## Serum proteins co-isolated with monomeric, polymeric and immune-complex forms of human IgA1

IgA1 was captured from human serum on jacalin, a lectin that binds O-glycans such as those on the IgA1 hinge region. The captured material was split by size-exclusion chromatography into a large immune-complex fraction, a polymeric IgA1 fraction and a monomeric IgA1 fraction. Serum from IgA nephropathy patients and healthy donors is combined here, so the profile reflects molecular form rather than disease. In IgA nephropathy, galactose-deficient IgA1 is bound by autoantibodies to form circulating immune complexes that can deposit in the kidney glomeruli.

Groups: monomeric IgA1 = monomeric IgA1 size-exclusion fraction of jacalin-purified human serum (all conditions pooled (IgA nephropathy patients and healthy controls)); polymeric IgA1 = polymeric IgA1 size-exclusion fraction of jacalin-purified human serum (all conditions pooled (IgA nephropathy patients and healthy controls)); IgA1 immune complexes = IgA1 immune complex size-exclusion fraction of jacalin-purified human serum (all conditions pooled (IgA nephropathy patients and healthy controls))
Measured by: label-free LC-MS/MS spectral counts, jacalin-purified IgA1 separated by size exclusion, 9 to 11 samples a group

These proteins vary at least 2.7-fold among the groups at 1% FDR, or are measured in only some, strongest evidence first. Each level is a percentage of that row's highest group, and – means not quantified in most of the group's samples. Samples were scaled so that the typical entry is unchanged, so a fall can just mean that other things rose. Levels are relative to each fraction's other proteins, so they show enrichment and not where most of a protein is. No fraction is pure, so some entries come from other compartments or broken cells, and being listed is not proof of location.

{"Symbol": "ITIH2", "Accession": "P19823", "Protein": "Inter-alpha-trypsin inhibitor heavy chain H2", "monomeric IgA1": 100, "polymeric IgA1": 19, "IgA1 immune complexes": 1}
{"Symbol": "C4BPA", "Accession": "P04003", "Protein": "C4b-binding protein alpha chain", "monomeric IgA1": "–", "polymeric IgA1": 4, "IgA1 immune complexes": 100}
{"Symbol": "ITIH1", "Accession": "P19827", "Protein": "Inter-alpha-trypsin inhibitor heavy chain H1", "monomeric IgA1": 100, "polymeric IgA1": 6, "IgA1 immune complexes": "–"}
{"Symbol": "CD5L", "Accession": "O43866", "Protein": "CD5 antigen-like", "monomeric IgA1": "–", "polymeric IgA1": 5, "IgA1 immune complexes": 100}
{"Symbol": "AMBP", "Accession": "P02760", "Protein": "Protein AMBP", "monomeric IgA1": 100, "polymeric IgA1": 10, "IgA1 immune complexes": 16}
{"Symbol": "A2M", "Accession": "P01023", "Protein": "Alpha-2-macroglobulin", "monomeric IgA1": 8, "polymeric IgA1": 100, "IgA1 immune complexes": "–"}
{"Symbol": "IGHM", "Accession": "P01871", "Protein": "Immunoglobulin heavy constant mu", "monomeric IgA1": "–", "polymeric IgA1": 28, "IgA1 immune complexes": 100}
{"Symbol": "CLU", "Accession": "P10909", "Protein": "Clusterin", "monomeric IgA1": 11, "polymeric IgA1": 100, "IgA1 immune complexes": 74}
{"Symbol": "C1S", "Accession": "P09871", "Protein": "Complement C1s subcomponent", "monomeric IgA1": "–", "polymeric IgA1": 100, "IgA1 immune complexes": 9}
{"Symbol": "FN1", "Accession": "P02751", "Protein": "Fibronectin", "monomeric IgA1": 15, "polymeric IgA1": 100, "IgA1 immune complexes": 32}
{"Symbol": "APOE", "Accession": "P02649", "Protein": "Apolipoprotein E", "monomeric IgA1": 14, "polymeric IgA1": 42, "IgA1 immune complexes": 100}

IgM heavy chain, CD5 antigen-like, C4b-binding protein and apolipoprotein E peak in the immune-complex fraction, consistent with very large assemblies eluting first. The large serum complex alpha-2-macroglobulin peaks with polymeric IgA1, together with clusterin, C1s and fibronectin. Inter-alpha-trypsin inhibitor heavy chains H1 and H2 and AMBP, the bikunin precursor, peak with monomeric IgA1; these three make up the inter-alpha-inhibitor complex, and because fractions are defined by size, co-elution does not by itself prove binding to IgA1.